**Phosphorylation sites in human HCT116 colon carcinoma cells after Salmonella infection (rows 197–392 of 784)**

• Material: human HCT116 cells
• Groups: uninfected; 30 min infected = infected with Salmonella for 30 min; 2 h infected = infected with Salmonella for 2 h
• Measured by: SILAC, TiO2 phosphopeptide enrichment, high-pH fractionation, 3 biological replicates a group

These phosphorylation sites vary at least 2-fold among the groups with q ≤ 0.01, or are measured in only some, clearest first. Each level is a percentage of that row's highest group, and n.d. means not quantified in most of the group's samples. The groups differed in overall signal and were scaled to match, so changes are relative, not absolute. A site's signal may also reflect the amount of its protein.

Gene	Site	Accession	Description	uninfected	30 min infected	2 h infected
MED1	T1215	Q15648	Mediator of RNA polymerase II transcription subunit 1	100	20	39
CAMSAP3	S814	Q9P1Y5	Calmodulin-regulated spectrin-associated protein 3	23	100	78
EPN1	S435	Q9Y6I3	Epsin-1	21	100	32
SZRD1	S107	Q7Z422	SUZ RNA-binding domain-containing	29	57	100
DENND4C	S1225	Q5VZ89	DENN domain-containing protein 4C	31	100	77
USP54	S1420	Q70EL1	Ubiquitin carboxyl-terminal hydrolase 54	29	100	79
EIF4G2	S395	P78344	Eukaryotic translation initiation factor 4 gamma 2	100	29	58
SETX	S642	Q7Z333	Probable helicase senataxin	27	100	53
OSBPL11	S174	Q9BXB4	Oxysterol-binding protein-related protein 11	15	100	42
FCHO2	S387	Q0JRZ9	F-BAR domain only protein 2	100	32	81
DYNC1LI1	T513	Q9Y6G9	Cytoplasmic dynein 1 light intermediate chain 1	17	100	75
MED1	S1207	Q15648	Mediator of RNA polymerase II transcription subunit 1	100	24	40
SLC43A3	S248	Q8NBI5	Solute carrier family 43 member 3	69	31	100
BOD1L1	S635	Q8NFC6	Biorientation of chromosomes in cell division protein 1-like 1	28	100	76
AHNAK	S5448	Q09666	Neuroblast differentiation-associated protein AHNAK	26	100	40
SLC35B2	S427	Q8TB61	Adenosine 3'-phospho 5'-phosphosulfate transporter 1	32	60	100
GATAD2B	S486	Q8WXI9	Transcriptional repressor p66-beta	28	100	39
SPAG9	S279	O60271	C-Jun-amino-terminal kinase-interacting protein 4	20	49	100
MAP4	S507	P27816	Microtubule-associated protein 4	33	62	100
RINL	S218	Q6ZS11	Ras and Rab interactor-like protein	32	100	61
MKI67	S579	P46013	Proliferation marker protein Ki-67	100	26	26
LSM14A	S178	Q8ND56	Protein LSM14 homolog A	15	77	100
ASAP1	S1027	Q9ULH1	Arf-GAP with SH3 domain, ANK repeat and PH domain-containing protein 1	29	90	100
MYO9B	S1405	Q13459	Unconventional myosin-IXb	34	100	91
AGAP2	S808	Q99490	Arf-GAP with GTPase, ANK repeat and PH domain-containing protein 2	28	100	52
FAM21C	T741	J3KP36	WASH complex subunit FAM21C	15	100	51
SURF2	T190	Q15527	Surfeit locus protein 2	16	17	100
LDLRAP1	S14	Q5SW96	Low density lipoprotein receptor adapter protein 1	100	34	83
DBN1	T346	Q16643	Drebrin	25	100	75
PLPP3	S297	O14495	Phospholipid phosphatase 3	28	100	71
UBE4B	S105	O95155	Ubiquitin conjugation factor E4 B	30	100	57
PALD1	S34 and/or S37	Q9ULE6	Paladin	27	100	74
YTHDC1	S118	Q96MU7	YTH domain-containing protein 1	22	100	23
KIF4A	S1225	O95239	Chromosome-associated kinesin KIF4A	29	96	100
LEMD2	S138	Q8NC56	LEM domain-containing protein 2	100	20	31
EIF4B	S442	P23588	Eukaryotic translation initiation factor 4B	100	25	22
MAP4K3	S329	Q8IVH8	Mitogen-activated protein kinase kinase kinase kinase	31	100	64
SH2D4A	S315	Q9H788	SH2 domain-containing protein 4A	30	100	58
DENND5A	T1079	Q6IQ26	DENN domain-containing protein 5A	100	23	24
C2orf49	T198	Q9BVC5	Ashwin	100	18	29
MYC	S77	P01106	Myc proto-oncogene protein	100	35	71
CLIP2	S352	Q9UDT6	CAP-Gly domain-containing linker protein 2	24	100	43
SRRM1	T416	Q8IYB3	Serine/arginine repetitive matrix protein 1	90	29	100
MAP1S	S640	Q66K74	Microtubule-associated protein 1S	100	19	28
CCNYL1	S88	Q8N7R7	Cyclin-Y-like protein 1	33	100	61
TJP1	S1111	Q07157	Tight junction protein ZO-1	30	100	79
FRYL	S2272	O94915	Protein furry homolog-like	32	100	88
LMNA	S423	P02545	Prelamin-A/C	26	100	88
GLYR1	S130	Q49A26	Putative oxidoreductase GLYR1	51	100	32
TIMELESS	S1149	Q9UNS1	Protein timeless homolog	34	84	100
SPAG9	T276	O60271	C-Jun-amino-terminal kinase-interacting protein 4	17	100	82
MKI67	S1207	P46013	Proliferation marker protein Ki-67	100	39	26
BRI3BP	S248	Q8WY22	BRI3-binding protein	19	100	99
SLC20A2	S316	Q08357	Sodium-dependent phosphate transporter 2	33	100	91
WASF2	S296	Q9Y6W5	Actin-binding protein WASF2	23	100	37
KAT7	S53	O95251	Histone acetyltransferase KAT7	27	100	58
DKC1	S451	O60832	H/ACA ribonucleoprotein complex subunit DKC1	100	32	32
SHB	S388	Q15464	SH2 domain-containing adapter protein B	100	49	34
KAT7	S50	O95251	Histone acetyltransferase KAT7	22	100	52
OSBPL9	S326	Q96SU4	Oxysterol-binding protein-related protein 9	18	100	57
MRTFB	S211	Q9ULH7	Myocardin-related transcription factor B	30	100	19
STIM1	S575	Q13586	Stromal interaction molecule 1	100	29	78
ACIN1	S825	Q9UKV3	Apoptotic chromatin condensation inducer in the nucleus	31	100	49
MORC2	S777 and/or S779	Q9Y6X9	ATPase MORC2	21	24	100
MICAL3	S1310	Q7RTP6	[F-actin]-monooxygenase MICAL3	35	100	87
ZFR	S1054	Q96KR1	Zinc finger RNA-binding protein	26	100	82
PBRM1	S39	Q86U86	Protein polybromo-1	24	100	62
SPAG9	T595	O60271	C-Jun-amino-terminal kinase-interacting protein 4	18	100	36
DIDO1	S1456	Q9BTC0	Death-inducer obliterator 1	40	100	83
RAD23B	T155	P54727	UV excision repair protein RAD23 homolog B	24	100	32
ARHGAP1	S51	Q07960	Rho GTPase-activating protein 1	36	62	100
STAT3	T714	P40763	Signal transducer and activator of transcription 3	31	100	46
EIF4EBP1	S83	Q13541	Eukaryotic translation initiation factor 4E-binding protein 1	33	100	41
ATXN2	S624	Q99700	Ataxin-2	100	31	61
RIPK2	S176	O43353	Receptor-interacting serine/threonine-protein kinase 2	25	100	47
DKC1	S453	O60832	H/ACA ribonucleoprotein complex subunit DKC1	100	33	33
DMXL1	S574	Q9Y485	DmX-like protein 1	35	100	82
CCSER1	S448	Q9C0I3	Serine-rich coiled-coil domain-containing protein 1	100	28	58
OSBP	T332	P22059	Oxysterol-binding protein 1	30	100	55
SHTN1	S494	A0MZ66	Shootin-1	32	100	82
TBC1D5	S44	Q92609	TBC1 domain family member 5	30	100	69
LMNB1	T20	P20700	Lamin-B1	100	39	26
PPFIA3	S1164	O75145	Liprin-alpha-3	100	29	62
TCOF1	S906	Q13428	Treacle protein	100	19	65
STX12	S139	Q86Y82	Syntaxin-12	30	93	100
MATR3	S604	P43243	Matrin-3	100	28	31
TP53BP2	S556	Q13625	Apoptosis-stimulating of p53 protein 2	25	100	53
MYBBP1A	S1314	Q9BQG0	Myb-binding protein 1A	100	40	22
MTA1	S576	Q13330	Metastasis-associated protein MTA1	100	34	44
TP53BP1	S395	Q12888	TP53-binding protein 1	33	100	28
MARK2	S390	Q7KZI7	Serine/threonine-protein kinase MARK2	100	24	40
CAD	S1406	P27708	CAD protein	29	100	37
ERRFI1	S334	Q9UJM3	ERBB receptor feedback inhibitor 1	100	22	24
PLEKHG3	S76	A1L390	Pleckstrin homology domain-containing family G member 3	100	24	97
HMGA1	S44	P17096	High mobility group protein HMG-I/HMG-Y	77	26	100
NCOR2	S67	Q9Y618	Nuclear receptor corepressor 2	23	100	41
PLEKHA5	T868	Q9HAU0	Pleckstrin homology domain-containing family A member 5	100	34	70
EFHD2	S74	Q96C19	EF-hand domain-containing protein D2	100	37	48
CTNND1	S252	O60716	Catenin delta-1	100	33	62
NBEAL2	S2739	Q6ZNJ1	Neurobeachin-like protein 2	26	100	66
HAUS6	T584	Q7Z4H7	HAUS augmin-like complex subunit 6	24	100	51
EIF4EBP1	T46	Q13541	Eukaryotic translation initiation factor 4E-binding protein 1	100	27	29
MATR3	S598	P43243	Matrin-3	100	32	36
PNN	S692	Q9H307	Pinin	29	100	54
MADD	S813	Q8WXG6	MAP kinase-activating death domain protein	28	100	63
AGAP2	S638	Q99490	Arf-GAP with GTPase, ANK repeat and PH domain-containing protein 2	100	36	61
KRT8	S291	P05787	Keratin, type II cytoskeletal 8	22	100	76
ARHGEF16	S6	Q5VV41	Rho guanine nucleotide exchange factor 16	36	100	58
NOLC1	S397	Q14978	Nucleolar and coiled-body phosphoprotein 1	100	40	29
KDF1	S160	Q8NAX2	Keratinocyte differentiation factor 1	35	100	69
TJP2	S986	Q9UDY2	Tight junction protein 2	100	23	24
NPM1	S4	P06748	Nucleophosmin	100	26	46
ITPRID2	S668	P28290	Protein ITPRID2	34	100	50
NOLC1	S508	Q14978	Nucleolar and coiled-body phosphoprotein 1	100	46	30
PLCH1	S970	Q4KWH8	1-phosphatidylinositol 4,5-bisphosphate phosphodiesterase eta-1	38	100	72
PRR14L	S582	Q5THK1	Protein PRR14L	33	86	100
MTA1	T564	Q13330	Metastasis-associated protein MTA1	100	34	47
MKI67	T2231	P46013	Proliferation marker protein Ki-67	100	77	23
OSBPL9	S329	Q96SU4	Oxysterol-binding protein-related protein 9	21	100	59
VPS26B	S304	Q4G0F5	Vacuolar protein sorting-associated protein 26B	35	100	59
ZFP91-CNTF	S83	A0A0A6YYC7	E3 ubiquitin-protein ligase ZFP91	100	20	30
ORC6	T195	Q9Y5N6	Origin recognition complex subunit 6	100	34	54
HN1L	S18	A6NGP5	Hematological and neurological expressed 1-like protein	100	86	34
HELZ	S1614	P42694	Probable helicase with zinc finger domain	100	38	32
TOP2A	S1374	P11388	DNA topoisomerase 2-alpha	27	100	45
ID2	S14	Q02363	DNA-binding protein inhibitor ID-2	77	100	30
ATF7	S97	P17544	Cyclic AMP-dependent transcription factor ATF-7	35	100	75
MKI67	S538	P46013	Proliferation marker protein Ki-67	100	41	26
TFRC	S19	P02786	Transferrin receptor protein 1	30	100	56
RANBP2/RGPD5	T2153	P49792	E3 SUMO-protein ligase RanBP2	100	53	21
AHNAK	S570	Q09666	Neuroblast differentiation-associated protein AHNAK	33	100	43
DMXL1	S1896	Q9Y485	DmX-like protein 1	31	100	87
NSMCE3	S64	Q96MG7	Non-structural maintenance of chromosomes element 3 homolog	100	32	28
FTSJ3	S677	Q8IY81	pre-rRNA 2'-O-ribose RNA methyltransferase FTSJ3	100	57	28
MKNK2	S220	Q9HBH9	MAP kinase-interacting serine/threonine-protein kinase 2	100	31	32
CCT2	S3	P78371	T-complex protein 1 subunit beta	37	86	100
IRS2	S391	Q9Y4H2	Insulin receptor substrate 2	100	28	36
BCR	S1264	P11274	Breakpoint cluster region protein	23	100	56
GNL1	T50	P36915	Guanine nucleotide-binding protein-like 1	22	62	100
MKI67	S2299	P46013	Proliferation marker protein Ki-67	100	39	29
TRIM56	S471	Q9BRZ2	E3 ubiquitin-protein ligase TRIM56	100	27	25
PRRC2C	S2105	Q9Y520	Protein PRRC2C	22	26	100
TMPO	S306	P42167	Lamina-associated polypeptide 2, isoforms beta/gamma	100	69	33
IRF2BP2	S175	Q7Z5L9	Interferon regulatory factor 2-binding protein 2	100	21	75
EI24	S320	O14681	Etoposide-induced protein 2.4 homolog	29	100	69
TRIM33	S1119	Q9UPN9	E3 ubiquitin-protein ligase TRIM33	34	100	84
MAP4	S510	P27816	Microtubule-associated protein 4	35	57	100
PTPN12	S571	Q05209	Tyrosine-protein phosphatase non-receptor type 12	100	63	25
UFD1	S247	Q92890	Ubiquitin recognition factor in ER-associated degradation protein 1	100	35	45
SEPTIN9	S85	Q9UHD8	Septin-9	100	22	99
ARID1A	S1184	O14497	AT-rich interactive domain-containing protein 1A	38	100	83
SEPTIN9	S30	Q9UHD8	Septin-9	100	30	38
STIM1	S512	Q13586	Stromal interaction molecule 1	100	28	54
EPS8L2	T303	Q9H6S3	Epidermal growth factor receptor kinase substrate 8-like protein 2	100	36	65
KIAA1671	S749	Q9BY89	Uncharacterized protein KIAA1671	27	100	63
FARP1	S427	Q9Y4F1	FERM, RhoGEF and pleckstrin domain-containing protein 1	100	25	65
CAMKK2	S511	Q96RR4	Calcium/calmodulin-dependent protein kinase kinase 2	27	100	48
NCOA7	S208	Q8NI08	Nuclear receptor coactivator 7	24	100	43
NAV1	S1181	Q8NEY1	Neuron navigator 1	34	100	100
MKI67	S2466	P46013	Proliferation marker protein Ki-67	39	100	39
CD44	S697	P16070	CD44 antigen	32	100	33
CAMSAP2	S1019	Q08AD1	Calmodulin-regulated spectrin-associated protein 2	28	100	80
FAM83G	S650	A6ND36	Protein FAM83G	26	100	48
NCOR2	T946	Q9Y618	Nuclear receptor corepressor 2	34	100	47
ARHGAP11A	S339	Q6P4F7	Rho GTPase-activating protein 11A	100	33	40
FAM21C	S744	J3KP36	WASH complex subunit FAM21C	37	100	81
TJP1	T354	Q07157	Tight junction protein ZO-1	100	40	50
RXRA	S21	P19793	Retinoic acid receptor RXR-alpha	31	100	72
PARD6A	S345	Q9NPB6	Partitioning defective 6 homolog alpha	37	100	62
NIPBL	S301	Q6KC79	Nipped-B-like protein	34	100	62
FARP1	S433	Q9Y4F1	FERM, RhoGEF and pleckstrin domain-containing protein 1	100	29	54
SRP68	S267	Q9UHB9	Signal recognition particle subunit SRP68	33	100	52
FAM83B	S764	Q5T0W9	Protein FAM83B	100	41	80
SRSF11	S207	Q05519	Serine/arginine-rich splicing factor 11	38	100	62
LASP1	T104	Q14847	LIM and SH3 domain protein 1	100	23	39
AKAP12	T285	Q02952	A-kinase anchor protein 12	39	100	75
TJAP1	S491	Q5JTD0	Tight junction-associated protein 1	38	96	100
LMNB1	S393	P20700	Lamin-B1	100	66	43
NHSL1	S1495	Q5SYE7	NHS-like protein 1	35	100	64
PCM1	S93	Q15154	Pericentriolar material 1 protein	37	100	88
FRMD5	T466	Q7Z6J6	FERM domain-containing protein 5	34	100	87
RIPK2	S531	O43353	Receptor-interacting serine/threonine-protein kinase 2	33	100	48
RPS15	S138	P62841	40S ribosomal protein S15	34	100	66
CTNND1	T916	O60716	Catenin delta-1	100	28	76
ATF2	T69 and/or T71	P15336	Cyclic AMP-dependent transcription factor ATF-2	40	92	100
TRIP12	S997	Q14669	E3 ubiquitin-protein ligase TRIP12	100	33	82
ITPR3	S916	Q14573	Inositol 1,4,5-trisphosphate-gated calcium channel ITPR3	26	100	50
PRKRA	S18	O75569	Interferon-inducible double-stranded RNA-dependent protein kinase activator A	38	100	76
SRRM2	S2688	Q9UQ35	Serine/arginine repetitive matrix protein 2	100	25	34
GIPC1	T242	O14908	PDZ domain-containing protein GIPC1	100	34	50
PHF3	S1925	Q92576	PHD finger protein 3	31	100	94
PRR12	T738	Q9ULL5	Proline-rich protein 12	31	100	48
LMNB1	S23	P20700	Lamin-B1	100	52	37
ITGB4	S1521	P16144	Integrin beta-4	100	24	61
GPAT3	S68	Q53EU6	Glycerol-3-phosphate acyltransferase 3	34	77	100
ACIN1	S240	Q9UKV3	Apoptotic chromatin condensation inducer in the nucleus	78	100	32